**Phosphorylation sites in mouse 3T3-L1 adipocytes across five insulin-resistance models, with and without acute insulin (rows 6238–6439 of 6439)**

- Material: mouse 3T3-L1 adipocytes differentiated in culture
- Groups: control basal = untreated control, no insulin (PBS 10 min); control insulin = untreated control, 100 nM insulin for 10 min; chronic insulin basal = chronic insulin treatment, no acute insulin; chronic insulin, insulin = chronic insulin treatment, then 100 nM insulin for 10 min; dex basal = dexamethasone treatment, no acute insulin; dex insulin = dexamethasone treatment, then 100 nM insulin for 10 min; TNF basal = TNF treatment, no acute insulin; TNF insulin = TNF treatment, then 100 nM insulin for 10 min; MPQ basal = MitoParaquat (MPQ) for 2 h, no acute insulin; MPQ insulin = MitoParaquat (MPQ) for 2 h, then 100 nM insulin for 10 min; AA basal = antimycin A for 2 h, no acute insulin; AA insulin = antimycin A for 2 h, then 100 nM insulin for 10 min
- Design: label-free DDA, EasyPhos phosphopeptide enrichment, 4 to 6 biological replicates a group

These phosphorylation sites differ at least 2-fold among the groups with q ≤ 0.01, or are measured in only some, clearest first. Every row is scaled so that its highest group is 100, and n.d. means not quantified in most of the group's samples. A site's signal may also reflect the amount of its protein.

Gene	Residue	Accession	control basal	control insulin	chronic insulin basal	chronic insulin, insulin	dex basal	dex insulin	TNF basal	TNF insulin	MPQ basal	MPQ insulin	AA basal	AA insulin
Eps15l1	T379	Q60902	40	84	51	92	96	n.d.	26	100	85	68	68	67
Isyna1	T523	Q9JHU9	100	85	n.d.	95	51	n.d.	n.d.	n.d.	82	86	92	99
Trarg1	S16	Q8C838	60	100	85	78	n.d.	n.d.	35	77	52	75	40	73
Clip1	S319	Q922J3	30	n.d.	46	68	n.d.	n.d.	38	38	53	100	n.d.	n.d.
MGI:2444899	S324	Q3UE31	77	85	n.d.	n.d.	n.d.	90	n.d.	31	44	75	100	29
Epb41l3	T495	Q9WV92	92	77	34	100	n.d.	n.d.	80	30	n.d.	80	55	61
Zc3h11a	S741	Q6NZF1	59	58	n.d.	n.d.	n.d.	52	n.d.	44	n.d.	100	n.d.	40
Acsl1	Y231	P41216	100	n.d.	n.d.	74	32	n.d.	38	98	n.d.	97	n.d.	n.d.
Pkn1	S540	P70268	100	76	66	72	n.d.	n.d.	32	n.d.	99	n.d.	58	40
Tjp1	S280	P39447	n.d.	n.d.	100	30	n.d.	n.d.	n.d.	n.d.	n.d.	n.d.	74	44
Yap1	S366	P46938	48	n.d.	39	64	100	n.d.	n.d.	67	62	73	n.d.	n.d.
Srfbp1	S276	Q9CZ91	61	61	n.d.	100	n.d.	n.d.	n.d.	n.d.	n.d.	65	n.d.	61
Amotl2	T730	Q8K371	n.d.	42	n.d.	42	100	45	n.d.	n.d.	n.d.	n.d.	n.d.	n.d.
Map1a	T1760	Q9QYR6	67	66	40	100	82	89	n.d.	35	n.d.	80	27	39
Larp4	T384	Q8BWW4	n.d.	53	n.d.	83	n.d.	n.d.	n.d.	n.d.	n.d.	100	n.d.	48
Rtn4	T156	Q99P72	n.d.	82	n.d.	n.d.	n.d.	68	n.d.	68	n.d.	100	n.d.	62
Zeb1	S299	Q64318	n.d.	39	52	64	30	74	n.d.	100	n.d.	43	29	n.d.
Ubap2	S638	Q91VX2	78	47	55	39	n.d.	n.d.	83	85	100	71	77	n.d.
Tp53bp1	S73	P70399	51	67	28	42	53	66	n.d.	50	n.d.	31	n.d.	100
Prkd2	S214	Q8BZ03	58	41	n.d.	39	72	97	64	78	39	73	73	100
Tacc1	T366	Q6Y685	n.d.	n.d.	27	n.d.	n.d.	n.d.	100	n.d.	29	n.d.	29	n.d.
Irs2	T768	P81122	75	75	n.d.	n.d.	78	83	n.d.	61	91	100	35	83
Fam13a	S56	Q8BGI4	69	n.d.	53	n.d.	n.d.	100	n.d.	n.d.	32	n.d.	40	n.d.
Nmt2	S61	O70311	n.d.	45	43	100	n.d.	n.d.	39	37	33	n.d.	n.d.	61
Mecp2	S385	Q9Z2D6	n.d.	91	39	57	90	81	n.d.	n.d.	100	n.d.	78	46
Gpatch2l	T91	Q6PE65	38	59	n.d.	n.d.	n.d.	95	49	31	100	n.d.	64	40
Rprd1b	S171	Q9CSU0	40	77	78	n.d.	n.d.	100	51	55	n.d.	n.d.	63	n.d.
Nectin1	Y435	Q9JKF6	51	31	100	78	n.d.	36	93	80	98	53	39	n.d.
Crtc2	S457	Q3U182	n.d.	34	n.d.	n.d.	n.d.	35	n.d.	n.d.	n.d.	100	n.d.	n.d.
Lpin1	S266	Q91ZP3	n.d.	100	n.d.	n.d.	n.d.	n.d.	39	n.d.	n.d.	94	n.d.	n.d.
Dlgap5	S680	Q8K4R9	n.d.	n.d.	n.d.	n.d.	n.d.	n.d.	100	53	n.d.	n.d.	59	n.d.
Tnrc6b	S916	Q8BKI2	49	65	100	62	n.d.	55	n.d.	33	n.d.	n.d.	n.d.	n.d.
Mecp2	S399	Q9Z2D6	83	n.d.	67	n.d.	n.d.	n.d.	98	51	100	36	n.d.	36
Wdr48	S611	Q8BH57	n.d.	53	30	28	54	n.d.	65	46	n.d.	32	n.d.	100
Wdr83os	S7	Q6ZWX0	41	52	93	87	62	n.d.	100	72	78	n.d.	83	n.d.
Srrm2	T839	Q8BTI8	n.d.	96	57	49	n.d.	n.d.	74	41	92	63	97	100
Sntb2	S88	Q61235	83	93	41	85	50	50	57	67	100	95	57	n.d.
Mcm2	Y137	P97310	100	73	62	66	54	47	n.d.	n.d.	n.d.	61	65	82
Atl2	S27	Q6PA06	59	n.d.	100	n.d.	n.d.	n.d.	n.d.	n.d.	43	n.d.	59	n.d.
Cmip	S419	Q9D486	86	n.d.	n.d.	n.d.	n.d.	28	n.d.	n.d.	42	n.d.	50	100
Sparcl1	S411	P70663	77	70	84	100	n.d.	n.d.	60	41	95	69	81	43
Map3k7	S428	Q62073	100	n.d.	73	n.d.	45	n.d.	95	43	54	n.d.	67	n.d.
Filip1l	Y1068	Q6P6L0	89	53	54	64	44	47	n.d.	n.d.	100	n.d.	76	73
Srrm2	S392	Q8BTI8	59	63	n.d.	52	n.d.	100	40	59	75	n.d.	74	71
Sbf1	S1748	Q6ZPE2	n.d.	n.d.	53	n.d.	n.d.	44	n.d.	58	n.d.	100	n.d.	62
Dnaja2	S400	Q9QYJ0	n.d.	52	n.d.	n.d.	n.d.	n.d.	100	35	30	56	65	47
Tnip1	S441	Q9WUU8	54	n.d.	69	100	57	n.d.	76	n.d.	52	n.d.	47	33
Nhsl2	T536	B1AXH1	n.d.	58	n.d.	74	n.d.	85	31	41	n.d.	78	n.d.	100
Slc7a6os	T155	Q7TPE5	51	39	n.d.	n.d.	100	n.d.	77	45	57	49	43	n.d.
Ifi211/Ifi204	T110	P0DOV1	n.d.	31	100	58	n.d.	n.d.	n.d.	n.d.	n.d.	66	n.d.	57
Stk10	S453	O55098	72	42	100	63	57	50	51	58	67	58	n.d.	n.d.
Taok3	T357	Q8BYC6	96	100	n.d.	n.d.	n.d.	n.d.	79	84	59	92	63	82
Prr5	S385	Q812A5	76	n.d.	82	75	n.d.	n.d.	57	77	47	n.d.	47	100
Aff4	Y497	Q9ESC8	49	59	72	94	100	n.d.	41	37	80	61	48	72
Zeb1	T304	Q64318	51	50	29	86	58	56	100	53	92	43	n.d.	98
Slc12a6	S32	Q924N4	72	n.d.	60	n.d.	n.d.	n.d.	n.d.	100	37	96	50	43
Trappc12	S10	Q8K2L8	53	54	n.d.	n.d.	n.d.	100	45	n.d.	n.d.	46	61	n.d.
Lsp1	T175	P19973	56	33	100	62	n.d.	n.d.	59	56	71	72	66	72
Srp72	S620	F8VQC1	53	100	69	33	61	65	n.d.	n.d.	82	68	55	42
Anks1a	S644	P59672	49	43	59	59	100	n.d.	39	n.d.	43	n.d.	n.d.	70
Zeb1	S681	Q64318	n.d.	58	86	n.d.	n.d.	90	100	38	n.d.	65	n.d.	n.d.
Pla2g4a	S515	P47713	59	80	100	100	n.d.	41	n.d.	n.d.	100	64	n.d.	49
Eif5b	S197	Q05D44	100	41	94	75	86	62	n.d.	48	79	86	36	54
Ppfia1	S778	B2RXQ2	n.d.	n.d.	41	59	51	54	58	100	60	n.d.	49	53
Igf1r	T1165	Q60751	n.d.	100	n.d.	84	n.d.	97	n.d.	42	n.d.	83	n.d.	97
Ccdc6	S345	D3YZP9	n.d.	48	54	n.d.	n.d.	84	n.d.	n.d.	n.d.	84	n.d.	100
Taf6	S633	Q62311	47	n.d.	100	41	n.d.	n.d.	82	54	n.d.	n.d.	63	82
Chchd3	S50	Q9CRB9	n.d.	63	n.d.	n.d.	n.d.	52	54	93	72	100	69	46
Srrm2	S1284	Q8BTI8	51	79	n.d.	n.d.	79	n.d.	n.d.	45	95	100	33	36
Nol9	S93	Q3TZX8	n.d.	39	66	100	52	45	50	n.d.	78	64	54	48
Ncoa1	S702	P70365	69	58	n.d.	n.d.	100	91	60	59	70	55	n.d.	n.d.
Ranbp1	S21	P34022	73	46	90	100	65	n.d.	n.d.	n.d.	70	82	84	70
Zfp395	T454	E9Q5N9	40	n.d.	55	n.d.	54	n.d.	48	100	64	n.d.	37	n.d.
Lpin1	T358	Q91ZP3	67	33	47	76	n.d.	n.d.	73	100	58	n.d.	43	n.d.
Rabgap1	S525	A2AWA9	84	70	52	72	n.d.	n.d.	100	93	38	45	n.d.	n.d.
Fosl2	S17	P47930	62	83	100	94	n.d.	56	n.d.	n.d.	51	49	n.d.	n.d.
Znf609	S805	Q8BZ47	61	n.d.	100	n.d.	n.d.	56	n.d.	54	41	64	n.d.	60
Aplf	S348	Q9D842	n.d.	n.d.	75	n.d.	100	n.d.	54	35	93	n.d.	36	45
Fam13a	S325	Q8BGI4	n.d.	54	n.d.	n.d.	84	100	n.d.	n.d.	n.d.	74	n.d.	n.d.
Retreg3	T440	Q9CQV4	76	n.d.	81	59	n.d.	n.d.	n.d.	38	100	61	n.d.	60
Gle1	S368	Q8R322	72	n.d.	n.d.	n.d.	100	78	n.d.	n.d.	49	n.d.	n.d.	52
Grem1	S44	O70326	n.d.	n.d.	n.d.	n.d.	n.d.	n.d.	100	84	n.d.	n.d.	n.d.	n.d.
Rgl3	S509	Q3UYI5	60	n.d.	41	49	n.d.	n.d.	n.d.	55	100	n.d.	66	96
Bcas3	S877	Q8CCN5	100	97	89	59	68	47	40	n.d.	99	81	n.d.	60
Ripk2	S419	P58801	n.d.	98	n.d.	49	n.d.	n.d.	n.d.	100	n.d.	80	36	40
Epn1	T493	Q80VP1	55	80	49	100	75	36	67	58	80	n.d.	87	n.d.
Rnf20	T526	Q5DTM8	58	60	83	82	n.d.	100	60	64	52	45	59	64
Rmdn3	Y53	Q3UJU9	n.d.	100	n.d.	50	n.d.	n.d.	n.d.	n.d.	n.d.	n.d.	46	72
Phf2	S873	Q9WTU0	n.d.	n.d.	n.d.	100	n.d.	n.d.	n.d.	n.d.	n.d.	42	n.d.	n.d.
Afap1	S344	Q80YS6	66	n.d.	100	85	36	n.d.	57	40	72	57	73	66
Abl1	S803	P00520	76	68	54	50	n.d.	n.d.	51	100	80	36	91	76
Tgoln1	S130	Q62313	100	48	78	35	n.d.	n.d.	n.d.	n.d.	87	83	59	42
Phf21a	T453	Q6ZPK0	n.d.	100	n.d.	n.d.	n.d.	85	n.d.	56	n.d.	89	n.d.	54
Parg	T197	O88622	51	72	42	68	35	n.d.	55	41	100	n.d.	87	86
Micall1	S133	Q8BGT6	98	n.d.	n.d.	100	n.d.	n.d.	100	47	n.d.	n.d.	n.d.	n.d.
Dst	S2723	Q91ZU6	58	62	n.d.	100	41	n.d.	n.d.	n.d.	73	72	89	61
Akap12	T20	Q9WTQ5	43	60	n.d.	n.d.	n.d.	n.d.	n.d.	n.d.	100	86	94	85
Rptor	S877	Q8K4Q0	86	85	n.d.	n.d.	n.d.	n.d.	n.d.	53	50	100	n.d.	64
Setd5	S1130	Q5XJV7	n.d.	n.d.	52	100	n.d.	59	n.d.	n.d.	n.d.	46	n.d.	n.d.
Synpo	S483	Q8CC35	n.d.	n.d.	n.d.	70	n.d.	100	n.d.	56	n.d.	45	n.d.	n.d.
Tpd52l2	S5	Q9CYZ2	69	n.d.	53	n.d.	76	n.d.	100	n.d.	78	n.d.	75	n.d.
Rad23a	S140	P54726	n.d.	80	n.d.	n.d.	n.d.	62	n.d.	38	n.d.	100	n.d.	60
Trps1	S810	Q925H1	98	63	79	n.d.	n.d.	n.d.	n.d.	n.d.	100	n.d.	50	45
Pdzd2	S714	E9Q1M1	n.d.	n.d.	n.d.	100	58	96	n.d.	n.d.	n.d.	53	n.d.	n.d.
Ube2j1	T267	Q9JJZ4	100	n.d.	89	n.d.	n.d.	n.d.	n.d.	n.d.	n.d.	50	n.d.	n.d.
Dlc1	T314	Q9R0Z9	60	72	n.d.	90	n.d.	n.d.	40	100	97	n.d.	61	83
Inpp5f	S928	Q8CDA1	64	48	56	39	n.d.	42	63	57	55	59	n.d.	100
Foxk1	S454	P42128	80	n.d.	99	68	n.d.	n.d.	n.d.	n.d.	86	n.d.	100	n.d.
Tmem106c	Y57	Q80VP8	n.d.	100	83	69	52	72	95	n.d.	n.d.	n.d.	n.d.	n.d.
Skic2	T246	Q6NZR5	n.d.	94	40	53	63	n.d.	87	62	n.d.	71	n.d.	100
Rybp	S213	Q8CCI5	n.d.	n.d.	71	n.d.	83	60	93	38	90	n.d.	100	89
Ncor1	S2419	Q60974	n.d.	n.d.	100	n.d.	n.d.	52	50	n.d.	n.d.	79	n.d.	n.d.
Dlc1	S505	Q9R0Z9	n.d.	89	86	54	78	n.d.	79	n.d.	n.d.	100	46	41
Dst	S2724	Q91ZU6	58	62	n.d.	100	41	n.d.	n.d.	n.d.	73	60	89	51
Prkag2	S69	Q91WG5	n.d.	61	n.d.	n.d.	n.d.	100	n.d.	90	n.d.	n.d.	n.d.	66
Kmt2d	T4394	Q6PDK2	63	100	61	43	74	91	57	n.d.	52	n.d.	58	n.d.
Nol8	S721	Q3UHX0	92	75	100	n.d.	72	n.d.	47	41	97	n.d.	n.d.	74
Slc4a4	S262	O88343	54	42	88	51	n.d.	100	43	57	81	68	n.d.	n.d.
Apba1	S84	B2RUJ5	66	n.d.	n.d.	n.d.	n.d.	n.d.	100	n.d.	70	47	66	n.d.
Srrm2	S396	Q8BTI8	50	n.d.	n.d.	n.d.	100	78	55	n.d.	n.d.	55	n.d.	44
Ncoa6	S1551	Q9JL19	n.d.	41	80	n.d.	n.d.	48	100	n.d.	n.d.	67	50	74
Med1	T1496	Q925J9	n.d.	99	43	100	n.d.	70	51	n.d.	80	41	n.d.	94
Nab1	S400	Q61122	89	92	79	100	n.d.	66	45	n.d.	70	62	60	59
Yap1	T126	P46938	51	53	83	73	n.d.	100	87	n.d.	n.d.	55	57	n.d.
Nbea	T1254	Q9EPN1	n.d.	n.d.	n.d.	n.d.	n.d.	n.d.	n.d.	n.d.	100	n.d.	54	n.d.
Zc3h18	T54	Q0P678	n.d.	47	54	n.d.	100	72	n.d.	47	n.d.	57	67	40
Reep3	Y170	Q99KK1	n.d.	56	67	51	n.d.	44	n.d.	87	n.d.	65	n.d.	100
Rbl2	S1106	Q64700	n.d.	65	n.d.	55	55	45	n.d.	51	100	n.d.	52	n.d.
Asxl2	S156	Q8BZ32	n.d.	49	83	100	n.d.	54	n.d.	86	n.d.	43	n.d.	62
Rad23a	Y197	P54726	59	74	n.d.	100	n.d.	n.d.	n.d.	n.d.	66	92	79	75
Nipbl	S269	Q6KCD5	n.d.	n.d.	53	49	n.d.	n.d.	n.d.	51	52	100	58	44
Rpia	S99	P47968	100	n.d.	100	46	n.d.	n.d.	n.d.	n.d.	n.d.	n.d.	n.d.	n.d.
Vps13d	T1762	B1ART2	86	100	52	44	n.d.	56	n.d.	52	58	58	75	56
Erc1	S41	Q99MI1	n.d.	48	n.d.	100	n.d.	n.d.	n.d.	n.d.	45	45	n.d.	n.d.
Cep170b	T1356	Q80U49	n.d.	100	n.d.	51	n.d.	n.d.	83	44	49	92	n.d.	n.d.
Slc4a4	S68	O88343	n.d.	48	73	n.d.	n.d.	n.d.	n.d.	n.d.	100	n.d.	81	46
Dync1li2	S203	Q6PDL0	n.d.	100	n.d.	n.d.	n.d.	76	n.d.	n.d.	n.d.	79	n.d.	n.d.
Tom1	S336	O88746	79	70	97	54	n.d.	82	52	100	83	57	n.d.	n.d.
Apbb2	S341	Q9DBR4	n.d.	n.d.	n.d.	58	n.d.	100	n.d.	n.d.	n.d.	73	n.d.	54
Tmem106c	T48	Q80VP8	100	n.d.	n.d.	n.d.	n.d.	n.d.	n.d.	64	96	94	67	n.d.
Eps15l1	S246	Q60902	n.d.	n.d.	n.d.	n.d.	50	n.d.	n.d.	100	n.d.	n.d.	n.d.	71
Mtus1	T1187	Q5HZI1	81	74	n.d.	84	n.d.	59	72	59	100	n.d.	n.d.	72
Irs1	S268	P35569	n.d.	96	n.d.	n.d.	n.d.	n.d.	n.d.	45	n.d.	100	n.d.	61
Ppp1r10	Y533	Q80W00	56	78	n.d.	68	66	46	100	51	78	n.d.	n.d.	71
Eif2b4	T18	Q61749	n.d.	83	100	88	n.d.	61	64	n.d.	n.d.	73	n.d.	72
Rpia	T100	P47968	n.d.	100	n.d.	68	72	66	80	78	86	74	100	89
Prkab2	S182	Q6PAM0	n.d.	78	n.d.	60	69	100	59	46	69	78	66	74
Inpp5f	S911	Q8CDA1	n.d.	n.d.	n.d.	n.d.	100	71	n.d.	n.d.	n.d.	n.d.	77	52
Yap1	S351	P46938	n.d.	n.d.	65	100	54	n.d.	71	n.d.	n.d.	n.d.	n.d.	n.d.
Tnk2	S579	O54967	100	89	n.d.	n.d.	n.d.	n.d.	n.d.	n.d.	79	61	77	83
Safb	S20	D3YXK2	95	80	67	87	n.d.	n.d.	87	81	51	71	90	100
Uckl1	S56	Q91YL3	100	94	81	61	n.d.	n.d.	n.d.	94	92	n.d.	68	81
Ivns1abp	S326	Q920Q8	95	n.d.	n.d.	n.d.	n.d.	48	n.d.	n.d.	100	60	n.d.	n.d.
Slc4a2	T472	P13808	n.d.	n.d.	n.d.	100	89	87	62	67	n.d.	48	n.d.	n.d.
Slc39a3	S129	Q99K24	69	n.d.	n.d.	86	n.d.	n.d.	n.d.	n.d.	92	80	74	100
Akap1	S64	O08715	n.d.	n.d.	73	71	80	77	n.d.	70	n.d.	100	n.d.	n.d.
Ripk2	S381	P58801	n.d.	n.d.	n.d.	n.d.	n.d.	n.d.	100	90	n.d.	n.d.	n.d.	n.d.
Rc3h2	T799	P0C090	62	87	71	81	79	100	86	53	n.d.	n.d.	89	50
Bod1l	S2912	E9Q6J5	66	n.d.	77	n.d.	87	n.d.	61	n.d.	68	n.d.	100	n.d.
Edc4	S738	Q3UJB9	97	n.d.	n.d.	n.d.	n.d.	79	100	55	n.d.	n.d.	n.d.	n.d.
MGI:1913671	T153	Q9CWU4	94	74	96	n.d.	76	75	59	100	n.d.	65	76	93
Ddx59	S149	Q9DBN9	n.d.	n.d.	59	85	78	74	79	80	98	65	100	64
Gripap1	T608	Q8VD04	61	n.d.	62	n.d.	96	n.d.	77	n.d.	75	n.d.	100	n.d.
Vps13d	S1768	B1ART2	n.d.	n.d.	69	64	87	n.d.	57	n.d.	64	n.d.	100	n.d.
Tnip1	T114	Q9WUU8	n.d.	n.d.	n.d.	n.d.	n.d.	n.d.	100	85	n.d.	n.d.	n.d.	n.d.
Fam110c	T354	Q8VE94	84	66	n.d.	n.d.	n.d.	n.d.	n.d.	n.d.	n.d.	93	100	88
Znf609	S467	Q8BZ47	n.d.	79	n.d.	92	n.d.	87	n.d.	76	n.d.	100	n.d.	70
Phrf1	T932	A6H619	n.d.	63	63	72	n.d.	n.d.	n.d.	100	n.d.	n.d.	n.d.	n.d.
Hivep2	S801	Q3UHF7	98	82	69	n.d.	n.d.	n.d.	100	n.d.	61	83	n.d.	n.d.
Cgnl1	S203	Q6AW69	n.d.	n.d.	100	80	n.d.	n.d.	n.d.	n.d.	n.d.	n.d.	n.d.	n.d.
Bola1	S23	Q9D8S9	n.d.	n.d.	100	60	n.d.	n.d.	n.d.	n.d.	n.d.	n.d.	n.d.	n.d.
Grb10	S503	Q60760	n.d.	100	n.d.	n.d.	n.d.	n.d.	n.d.	79	n.d.	n.d.	n.d.	n.d.
Nab1	S415	Q61122	n.d.	n.d.	n.d.	n.d.	n.d.	69	n.d.	n.d.	100	87	n.d.	60
Zmat1	T196	Q3V0C1	97	n.d.	75	100	59	n.d.	90	88	75	72	92	n.d.
Ccdc86	T247	Q9JJ89	n.d.	67	74	71	n.d.	81	84	100	81	70	66	71
Atxn7l3b	S92	Q3UD01	78	72	83	100	n.d.	n.d.	66	n.d.	66	74	65	n.d.
Ltv1	S326	Q6NSQ7	n.d.	n.d.	n.d.	n.d.	100	81	86	79	74	64	77	64
Gigyf2	S1276	Q6Y7W8	95	n.d.	n.d.	99	n.d.	n.d.	100	n.d.	86	65	92	76
Mpdz	S1588	Q8VBX6	n.d.	95	n.d.	n.d.	n.d.	100	n.d.	80	n.d.	94	n.d.	94
Fam53b	S267	Q8BGR5	n.d.	89	100	71	96	n.d.	n.d.	89	n.d.	n.d.	n.d.	n.d.
Irs1	S135	P35569	n.d.	100	n.d.	n.d.	n.d.	n.d.	n.d.	n.d.	n.d.	78	n.d.	71
Stx16	T32	Q8BVI5	n.d.	n.d.	n.d.	n.d.	n.d.	n.d.	65	n.d.	n.d.	100	n.d.	n.d.
Prpf38b	S12	Q80SY5	n.d.	n.d.	100	n.d.	n.d.	n.d.	75	70	n.d.	n.d.	n.d.	n.d.
Cebpb	S178	P28033	n.d.	n.d.	78	n.d.	n.d.	n.d.	100	n.d.	n.d.	n.d.	n.d.	n.d.
Spdl1	S558	Q923A2	n.d.	n.d.	n.d.	n.d.	n.d.	n.d.	100	90	n.d.	n.d.	n.d.	n.d.
Ccdc86	S161	Q9JJ89	n.d.	n.d.	n.d.	n.d.	82	n.d.	100	n.d.	n.d.	n.d.	n.d.	n.d.
Gramd1a	S265	Q8VEF1	100	n.d.	74	n.d.	n.d.	n.d.	n.d.	n.d.	88	n.d.	n.d.	n.d.
Ctnna2	S651	Q61301	87	86	n.d.	72	n.d.	n.d.	100	n.d.	n.d.	n.d.	74	90
Clip2	T182	Q9Z0H8	n.d.	78	n.d.	n.d.	100	72	n.d.	n.d.	n.d.	n.d.	n.d.	n.d.
H1-4	S2	P43274	n.d.	n.d.	n.d.	n.d.	88	100	n.d.	n.d.	n.d.	n.d.	n.d.	75
Synm	S1375	Q70IV5	n.d.	82	80	n.d.	n.d.	n.d.	n.d.	n.d.	n.d.	n.d.	100	n.d.
Nopchap1	S143	Q9CX66	n.d.	n.d.	n.d.	100	81	n.d.	87	n.d.	n.d.	n.d.	n.d.	n.d.
Ankrd50	S177	A6H6J9	n.d.	100	n.d.	n.d.	n.d.	n.d.	n.d.	n.d.	n.d.	76	n.d.	n.d.
Arhgdia	S24	Q99PT1	n.d.	n.d.	n.d.	n.d.	n.d.	100	n.d.	n.d.	n.d.	n.d.	78	n.d.
Tpr	T727	F6ZDS4	n.d.	n.d.	79	100	n.d.	n.d.	n.d.	n.d.	n.d.	n.d.	n.d.	n.d.
Mier1	S120	Q5UAK0	n.d.	79	n.d.	91	n.d.	88	n.d.	100	n.d.	86	n.d.	84
Ddi2	S121	A2ADY9	n.d.	n.d.	n.d.	n.d.	80	100	n.d.	n.d.	n.d.	n.d.	n.d.	n.d.
Ric1	S1150	Q69ZJ7	n.d.	n.d.	n.d.	n.d.	n.d.	n.d.	n.d.	n.d.	n.d.	n.d.	85	100
Cux1	T1066	P53564	83	82	85	n.d.	n.d.	n.d.	100	88	99	n.d.	n.d.	n.d.
Sun2	S23	Q8BJS4	90	n.d.	84	99	n.d.	n.d.	100	n.d.	85	n.d.	86	n.d.
Pikfyve	S475	Q9Z1T6	100	97	n.d.	n.d.	n.d.	n.d.	n.d.	98	n.d.	85	87	n.d.
Dnttip2	T342	Q8R2M2	n.d.	n.d.	n.d.	n.d.	n.d.	n.d.	100	n.d.	n.d.	n.d.	n.d.	n.d.